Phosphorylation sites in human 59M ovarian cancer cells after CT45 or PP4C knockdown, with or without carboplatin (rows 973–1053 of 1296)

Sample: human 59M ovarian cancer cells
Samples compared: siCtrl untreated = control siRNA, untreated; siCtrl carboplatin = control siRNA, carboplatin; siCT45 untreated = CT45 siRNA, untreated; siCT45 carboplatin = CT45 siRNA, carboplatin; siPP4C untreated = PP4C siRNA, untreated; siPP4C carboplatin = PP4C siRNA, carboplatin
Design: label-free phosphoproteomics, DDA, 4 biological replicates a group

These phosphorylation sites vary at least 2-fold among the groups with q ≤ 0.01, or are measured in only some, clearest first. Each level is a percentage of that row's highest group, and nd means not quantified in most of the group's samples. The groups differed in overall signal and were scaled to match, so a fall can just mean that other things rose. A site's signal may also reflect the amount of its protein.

ARHGAP1 S223 – Rho GTPase-activating protein 1 [Q07960] | siCtrl untreated = 97, siCtrl carboplatin = 100, siCT45 untreated = 70, siCT45 carboplatin = 38, siPP4C untreated = 76, siPP4C carboplatin = 48
TUT4 S49 – Terminal uridylyltransferase 4 [Q5TAX3] | siCtrl untreated = 100, siCtrl carboplatin = 86, siCT45 untreated = 42, siCT45 carboplatin = 44, siPP4C untreated = 50, siPP4C carboplatin = 53
IRF2BP1 S66 – Interferon regulatory factor 2-binding protein 1 [Q8IU81] | siCtrl untreated = 87, siCtrl carboplatin = 83, siCT45 untreated = 43, siCT45 carboplatin = 82, siPP4C untreated = 100, siPP4C carboplatin = 78
SRRM1 S874 – Serine/arginine repetitive matrix protein 1 [Q8IYB3] | siCtrl untreated = 49, siCtrl carboplatin = 48, siCT45 untreated = 100, siCT45 carboplatin = 77, siPP4C untreated = 65, siPP4C carboplatin = 61
SPP1 S254 – Osteopontin [P10451] | siCtrl untreated = nd, siCtrl carboplatin = nd, siCT45 untreated = 100, siCT45 carboplatin = 38, siPP4C untreated = nd, siPP4C carboplatin = nd
VAPB S160 – Vesicle-associated membrane protein-associated protein B/C [O95292] | siCtrl untreated = 100, siCtrl carboplatin = 96, siCT45 untreated = 72, siCT45 carboplatin = 48, siPP4C untreated = 65, siPP4C carboplatin = 59
SRRM2 S1581 – Serine/arginine repetitive matrix protein 2 [Q9UQ35] | siCtrl untreated = 61, siCtrl carboplatin = 37, siCT45 untreated = 100, siCT45 carboplatin = 46, siPP4C untreated = 42, siPP4C carboplatin = 37
MAP1B S2209 – Microtubule-associated protein 1B [P46821] | siCtrl untreated = 48, siCtrl carboplatin = 43, siCT45 untreated = 75, siCT45 carboplatin = 100, siPP4C untreated = 71, siPP4C carboplatin = 65
CADPS2 S58 – Calcium-dependent secretion activator 2 [Q86UW7] | siCtrl untreated = 62, siCtrl carboplatin = 47, siCT45 untreated = 100, siCT45 carboplatin = 81, siPP4C untreated = 55, siPP4C carboplatin = 45
LIG1 S201 – DNA ligase 1 [P18858] | siCtrl untreated = 41, siCtrl carboplatin = 55, siCT45 untreated = nd, siCT45 carboplatin = 64, siPP4C untreated = 70, siPP4C carboplatin = 100
SRRM2 S2102 – Serine/arginine repetitive matrix protein 2 [Q9UQ35] | siCtrl untreated = 44, siCtrl carboplatin = 48, siCT45 untreated = 100, siCT45 carboplatin = 86, siPP4C untreated = 70, siPP4C carboplatin = 94
SRRM1 S452 – Serine/arginine repetitive matrix protein 1 [Q8IYB3] | siCtrl untreated = 61, siCtrl carboplatin = 49, siCT45 untreated = 100, siCT45 carboplatin = 92, siPP4C untreated = 87, siPP4C carboplatin = 90
CHAMP1 S204 – Chromosome alignment-maintaining phosphoprotein 1 [Q96JM3] | siCtrl untreated = 63, siCtrl carboplatin = 69, siCT45 untreated = 39, siCT45 carboplatin = 83, siPP4C untreated = 68, siPP4C carboplatin = 100
TJP1 S178 – Tight junction protein 1 [Q07157] | siCtrl untreated = 38, siCtrl carboplatin = 38, siCT45 untreated = 55, siCT45 carboplatin = 100, siPP4C untreated = 64, siPP4C carboplatin = 63
HUWE1 T2889 – E3 ubiquitin-protein ligase HUWE1 [Q7Z6Z7] | siCtrl untreated = 45, siCtrl carboplatin = 37, siCT45 untreated = 62, siCT45 carboplatin = 100, siPP4C untreated = 78, siPP4C carboplatin = 75
SRRM2 S1318 – Serine/arginine repetitive matrix protein 2 [Q9UQ35] | siCtrl untreated = 39, siCtrl carboplatin = 56, siCT45 untreated = 89, siCT45 carboplatin = 100, siPP4C untreated = 50, siPP4C carboplatin = 50
ARID1A S363 – AT-rich interactive domain-containing protein 1A [O14497] | siCtrl untreated = 84, siCtrl carboplatin = 100, siCT45 untreated = 36, siCT45 carboplatin = 54, siPP4C untreated = 51, siPP4C carboplatin = 59
ARHGEF11 S271 – Rho guanine nucleotide exchange factor 11 [O15085] | siCtrl untreated = 100, siCtrl carboplatin = 95, siCT45 untreated = 62, siCT45 carboplatin = 50, siPP4C untreated = 67, siPP4C carboplatin = 64
HUWE1 S2887 – E3 ubiquitin-protein ligase HUWE1 [Q7Z6Z7] | siCtrl untreated = 50, siCtrl carboplatin = 41, siCT45 untreated = 69, siCT45 carboplatin = 100, siPP4C untreated = 87, siPP4C carboplatin = 80
MIER3 S52 and/or S53 – Mesoderm induction early response protein 3 [Q7Z3K6] | siCtrl untreated = 36, siCtrl carboplatin = nd, siCT45 untreated = 65, siCT45 carboplatin = 63, siPP4C untreated = 56, siPP4C carboplatin = 100
GRIP1 S43 – Glutamate receptor-interacting protein 1 [Q9Y3R0] | siCtrl untreated = 100, siCtrl carboplatin = 77, siCT45 untreated = 43, siCT45 carboplatin = nd, siPP4C untreated = 72, siPP4C carboplatin = 39
LSM11 S15 and/or S21 – U7 snRNA-associated Sm-like protein LSm11 [P83369] | siCtrl untreated = 42, siCtrl carboplatin = 72, siCT45 untreated = 49, siCT45 carboplatin = 55, siPP4C untreated = 96, siPP4C carboplatin = 100
PARN S557 – Poly(A)-specific ribonuclease PARN [O95453] | siCtrl untreated = nd, siCtrl carboplatin = nd, siCT45 untreated = nd, siCT45 carboplatin = 39, siPP4C untreated = 100, siPP4C carboplatin = 84
KRT18 S34 – Keratin, type I cytoskeletal 18 [P05783] | siCtrl untreated = 95, siCtrl carboplatin = 100, siCT45 untreated = 48, siCT45 carboplatin = 54, siPP4C untreated = 78, siPP4C carboplatin = 61
MARCKSL1 S36 – MARCKS-related protein [P49006] | siCtrl untreated = 100, siCtrl carboplatin = nd, siCT45 untreated = 38, siCT45 carboplatin = nd, siPP4C untreated = nd, siPP4C carboplatin = nd
UBA1 S816 and/or S820 – Ubiquitin-like modifier-activating enzyme 1 [P22314] | siCtrl untreated = 62, siCtrl carboplatin = 43, siCT45 untreated = 85, siCT45 carboplatin = 57, siPP4C untreated = 100, siPP4C carboplatin = 83
ASAP1 S1008 – Arf-GAP with SH3 domain, ANK repeat and PH domain-containing protein 1 [Q9ULH1] | siCtrl untreated = 100, siCtrl carboplatin = 100, siCT45 untreated = 75, siCT45 carboplatin = 43, siPP4C untreated = 55, siPP4C carboplatin = 44
PLEC S125 – Plectin [Q15149] | siCtrl untreated = 55, siCtrl carboplatin = 54, siCT45 untreated = 43, siCT45 carboplatin = 44, siPP4C untreated = 100, siPP4C carboplatin = 72
MYO9B S1261 – Unconventional myosin-IXb [Q13459] | siCtrl untreated = 43, siCtrl carboplatin = 40, siCT45 untreated = 99, siCT45 carboplatin = 100, siPP4C untreated = 68, siPP4C carboplatin = 69
IRF2BP1 S384 – Interferon regulatory factor 2-binding protein 1 [Q8IU81] | siCtrl untreated = 100, siCtrl carboplatin = 61, siCT45 untreated = 49, siCT45 carboplatin = 41, siPP4C untreated = 89, siPP4C carboplatin = 68
SSB S366 – Lupus La protein [P05455] | siCtrl untreated = 100, siCtrl carboplatin = 87, siCT45 untreated = 43, siCT45 carboplatin = 55, siPP4C untreated = 66, siPP4C carboplatin = 61
RACGAP1 S593 – Rac GTPase-activating protein 1 [Q9H0H5] | siCtrl untreated = 40, siCtrl carboplatin = 38, siCT45 untreated = 48, siCT45 carboplatin = 100, siPP4C untreated = 63, siPP4C carboplatin = nd
SPAG1 S423 – Sperm-associated antigen 1 [Q07617] | siCtrl untreated = 86, siCtrl carboplatin = 100, siCT45 untreated = 49, siCT45 carboplatin = 46, siPP4C untreated = 48, siPP4C carboplatin = 54
RRM2 S20 – Ribonucleoside-diphosphate reductase subunit M2 [P31350] | siCtrl untreated = 100, siCtrl carboplatin = 72, siCT45 untreated = 45, siCT45 carboplatin = 41, siPP4C untreated = 78, siPP4C carboplatin = 84
PYGO2 T302 – Pygopus homolog 2 [Q9BRQ0] | siCtrl untreated = 98, siCtrl carboplatin = 100, siCT45 untreated = 49, siCT45 carboplatin = 54, siPP4C untreated = 76, siPP4C carboplatin = 61
ARHGEF12 S341 – Rho guanine nucleotide exchange factor 12 [Q9NZN5] | siCtrl untreated = 86, siCtrl carboplatin = 100, siCT45 untreated = 79, siCT45 carboplatin = 90, siPP4C untreated = 40, siPP4C carboplatin = 63
NIPBL T592 and/or T599 – Nipped-B-like protein [Q6KC79] | siCtrl untreated = nd, siCtrl carboplatin = 73, siCT45 untreated = nd, siCT45 carboplatin = 65, siPP4C untreated = 44, siPP4C carboplatin = 100
ARHGEF40 S419 – Rho guanine nucleotide exchange factor 40 [Q8TER5] | siCtrl untreated = 98, siCtrl carboplatin = 83, siCT45 untreated = 86, siCT45 carboplatin = 38, siPP4C untreated = 100, siPP4C carboplatin = 73
TFPI2 S168 – Tissue factor pathway inhibitor 2 [P48307] | siCtrl untreated = 76, siCtrl carboplatin = 100, siCT45 untreated = 47, siCT45 carboplatin = 59, siPP4C untreated = 43, siPP4C carboplatin = 44
NUSAP1 T349 – Nucleolar and spindle-associated protein 1 [Q9BXS6] | siCtrl untreated = 53, siCtrl carboplatin = 43, siCT45 untreated = 100, siCT45 carboplatin = nd, siPP4C untreated = 65, siPP4C carboplatin = 56
HJURP S473 – Holliday junction recognition protein [Q8NCD3] | siCtrl untreated = 47, siCtrl carboplatin = 50, siCT45 untreated = 56, siCT45 carboplatin = 73, siPP4C untreated = 66, siPP4C carboplatin = 100
NHSL1 S1386 and/or S1388 – NHS-like protein 1 [Q5SYE7] | siCtrl untreated = 43, siCtrl carboplatin = 53, siCT45 untreated = 79, siCT45 carboplatin = 100, siPP4C untreated = 62, siPP4C carboplatin = 52
DAXX S668 and/or S671 – Death domain-associated protein 6 [Q9UER7] | siCtrl untreated = 65, siCtrl carboplatin = 72, siCT45 untreated = 49, siCT45 carboplatin = 100, siPP4C untreated = 90, siPP4C carboplatin = 99
WNK1 S174 – Serine/threonine-protein kinase WNK1 [Q9H4A3] | siCtrl untreated = 88, siCtrl carboplatin = 100, siCT45 untreated = 85, siCT45 carboplatin = 50, siPP4C untreated = 49, siPP4C carboplatin = 49
PKP2 T63 – Plakophilin-2 [Q99959] | siCtrl untreated = 100, siCtrl carboplatin = 95, siCT45 untreated = 74, siCT45 carboplatin = 58, siPP4C untreated = 50, siPP4C carboplatin = 44
SRRM2 S1890 – Serine/arginine repetitive matrix protein 2 [Q9UQ35] | siCtrl untreated = 39, siCtrl carboplatin = 52, siCT45 untreated = 69, siCT45 carboplatin = 100, siPP4C untreated = 75, siPP4C carboplatin = 54
AHCTF1 S1533 – Protein ELYS [Q8WYP5] | siCtrl untreated = 100, siCtrl carboplatin = 94, siCT45 untreated = 70, siCT45 carboplatin = 42, siPP4C untreated = 84, siPP4C carboplatin = 77
CEP170B S972 – Centrosomal protein of 170 kDa protein B [Q9Y4F5] | siCtrl untreated = 50, siCtrl carboplatin = 44, siCT45 untreated = 99, siCT45 carboplatin = 100, siPP4C untreated = 74, siPP4C carboplatin = 84
SRRM1 S626 and/or S628 – Serine/arginine repetitive matrix protein 1 [Q8IYB3] | siCtrl untreated = 47, siCtrl carboplatin = 41, siCT45 untreated = 53, siCT45 carboplatin = 100, siPP4C untreated = 52, siPP4C carboplatin = 51
SPECC1L S385 – Cytospin-A [Q69YQ0] | siCtrl untreated = 37, siCtrl carboplatin = 42, siCT45 untreated = 41, siCT45 carboplatin = 100, siPP4C untreated = 41, siPP4C carboplatin = 76
BCAR1 S434 – Breast cancer anti-estrogen resistance protein 1 [P56945] | siCtrl untreated = 51, siCtrl carboplatin = 40, siCT45 untreated = 100, siCT45 carboplatin = 65, siPP4C untreated = 44, siPP4C carboplatin = 41
MPRIP S993 – Myosin phosphatase Rho-interacting protein [Q6WCQ1] | siCtrl untreated = 100, siCtrl carboplatin = 93, siCT45 untreated = 77, siCT45 carboplatin = 50, siPP4C untreated = 57, siPP4C carboplatin = 47
MAP1B S1973 – Microtubule-associated protein 1B [P46821] | siCtrl untreated = 40, siCtrl carboplatin = 63, siCT45 untreated = 87, siCT45 carboplatin = nd, siPP4C untreated = 100, siPP4C carboplatin = 86
HBS1L T231 – HBS1-like protein [Q9Y450] | siCtrl untreated = 70, siCtrl carboplatin = 60, siCT45 untreated = 86, siCT45 carboplatin = 40, siPP4C untreated = 100, siPP4C carboplatin = 57
VIM S339 – Vimentin [P08670] | siCtrl untreated = 100, siCtrl carboplatin = 100, siCT45 untreated = 79, siCT45 carboplatin = 44, siPP4C untreated = 81, siPP4C carboplatin = 45
GIT1 S596 – ARF GTPase-activating protein GIT1 [Q9Y2X7] | siCtrl untreated = 82, siCtrl carboplatin = 92, siCT45 untreated = 100, siCT45 carboplatin = 76, siPP4C untreated = 43, siPP4C carboplatin = 84
PPP1R14A S128 – Protein phosphatase 1 regulatory subunit 14A [Q96A00] | siCtrl untreated = 100, siCtrl carboplatin = 82, siCT45 untreated = 40, siCT45 carboplatin = 63, siPP4C untreated = 57, siPP4C carboplatin = 64
DKC1 S453 – H/ACA ribonucleoprotein complex subunit DKC1 [O60832] | siCtrl untreated = 48, siCtrl carboplatin = 51, siCT45 untreated = 75, siCT45 carboplatin = 100, siPP4C untreated = 70, siPP4C carboplatin = 68
DMXL1 S436 – DmX-like protein 1 [Q9Y485] | siCtrl untreated = 100, siCtrl carboplatin = 93, siCT45 untreated = 67, siCT45 carboplatin = 59, siPP4C untreated = 66, siPP4C carboplatin = 43
TPR S2037 – Nucleoprotein TPR [P12270] | siCtrl untreated = 42, siCtrl carboplatin = 60, siCT45 untreated = 51, siCT45 carboplatin = 77, siPP4C untreated = 66, siPP4C carboplatin = 100
DBN1 S142 – Drebrin [Q16643] | siCtrl untreated = 100, siCtrl carboplatin = 90, siCT45 untreated = 79, siCT45 carboplatin = 46, siPP4C untreated = 67, siPP4C carboplatin = 52
USP20 T377 – Ubiquitin carboxyl-terminal hydrolase 20 [Q9Y2K6] | siCtrl untreated = 61, siCtrl carboplatin = 41, siCT45 untreated = 100, siCT45 carboplatin = nd, siPP4C untreated = 78, siPP4C carboplatin = 90
AHNAK2 S280 – Protein AHNAK2 [Q8IVF2] | siCtrl untreated = 100, siCtrl carboplatin = 77, siCT45 untreated = 46, siCT45 carboplatin = 39, siPP4C untreated = 92, siPP4C carboplatin = 73
MIIP S303 – Migration and invasion-inhibitory protein [Q5JXC2] | siCtrl untreated = 95, siCtrl carboplatin = 100, siCT45 untreated = 65, siCT45 carboplatin = 45, siPP4C untreated = nd, siPP4C carboplatin = 46
HSPH1 S809 – Heat shock protein 105 kDa [Q92598] | siCtrl untreated = 91, siCtrl carboplatin = 72, siCT45 untreated = 40, siCT45 carboplatin = 42, siPP4C untreated = 100, siPP4C carboplatin = 68
TNFAIP3 S645 – Tumor necrosis factor alpha-induced protein 3 [P21580] | siCtrl untreated = 100, siCtrl carboplatin = nd, siCT45 untreated = 44, siCT45 carboplatin = nd, siPP4C untreated = 37, siPP4C carboplatin = nd
ZC3HC1 S407 – Zinc finger C3HC-type protein 1 [Q86WB0] | siCtrl untreated = 95, siCtrl carboplatin = 86, siCT45 untreated = 100, siCT45 carboplatin = nd, siPP4C untreated = 88, siPP4C carboplatin = 38
SLC4A7 T1167 and/or S1176 – Sodium bicarbonate cotransporter 3 [Q9Y6M7] | siCtrl untreated = 100, siCtrl carboplatin = nd, siCT45 untreated = 37, siCT45 carboplatin = nd, siPP4C untreated = 70, siPP4C carboplatin = nd
RBMXL1 S88 – RNA binding motif protein, X-linked-like-1 [Q96E39] | siCtrl untreated = 83, siCtrl carboplatin = 100, siCT45 untreated = 43, siCT45 carboplatin = 40, siPP4C untreated = 54, siPP4C carboplatin = 54
GTF2F1 S436 – General transcription factor IIF subunit 1 [P35269] | siCtrl untreated = 65, siCtrl carboplatin = 75, siCT45 untreated = 100, siCT45 carboplatin = 38, siPP4C untreated = 72, siPP4C carboplatin = 68
FAM83D S458 – Protein FAM83D [Q9H4H8] | siCtrl untreated = 50, siCtrl carboplatin = 54, siCT45 untreated = 100, siCT45 carboplatin = 89, siPP4C untreated = 73, siPP4C carboplatin = 96
MASTL S631 – Serine/threonine-protein kinase greatwall [Q96GX5] | siCtrl untreated = 42, siCtrl carboplatin = 49, siCT45 untreated = 41, siCT45 carboplatin = 56, siPP4C untreated = 81, siPP4C carboplatin = 100
PXN S322 – Paxillin [P49023] | siCtrl untreated = 79, siCtrl carboplatin = 100, siCT45 untreated = 44, siCT45 carboplatin = 48, siPP4C untreated = 70, siPP4C carboplatin = 54
SRRM1 S740 – Serine/arginine repetitive matrix protein 1 [Q8IYB3] | siCtrl untreated = 40, siCtrl carboplatin = 46, siCT45 untreated = 87, siCT45 carboplatin = 100, siPP4C untreated = 74, siPP4C carboplatin = 81
PNN S347 – Pinin [Q9H307] | siCtrl untreated = 100, siCtrl carboplatin = 75, siCT45 untreated = 56, siCT45 carboplatin = 45, siPP4C untreated = 61, siPP4C carboplatin = 46
FYTTD1 S16 – UAP56-interacting factor [Q96QD9] | siCtrl untreated = 88, siCtrl carboplatin = 100, siCT45 untreated = 43, siCT45 carboplatin = 57, siPP4C untreated = 52, siPP4C carboplatin = 58
ARHGEF40 T371 – Rho guanine nucleotide exchange factor 40 [Q8TER5] | siCtrl untreated = 59, siCtrl carboplatin = 66, siCT45 untreated = 46, siCT45 carboplatin = 38, siPP4C untreated = 100, siPP4C carboplatin = 69
SRRM2 S1103 – Serine/arginine repetitive matrix protein 2 [Q9UQ35] | siCtrl untreated = 64, siCtrl carboplatin = 59, siCT45 untreated = 100, siCT45 carboplatin = 57, siPP4C untreated = 47, siPP4C carboplatin = 45
ACTN1/ACTN4 S140 – Alpha-actinin-1 [P12814] | siCtrl untreated = 100, siCtrl carboplatin = 93, siCT45 untreated = 84, siCT45 carboplatin = 57, siPP4C untreated = 58, siPP4C carboplatin = 50
ANLN S792 – Anillin [Q9NQW6] | siCtrl untreated = 58, siCtrl carboplatin = 52, siCT45 untreated = 44, siCT45 carboplatin = 69, siPP4C untreated = 51, siPP4C carboplatin = 100
CHAMP1 S651 and/or S653 – Chromosome alignment-maintaining phosphoprotein 1 [Q96JM3] | siCtrl untreated = 47, siCtrl carboplatin = 44, siCT45 untreated = 53, siCT45 carboplatin = 100, siPP4C untreated = 56, siPP4C carboplatin = 72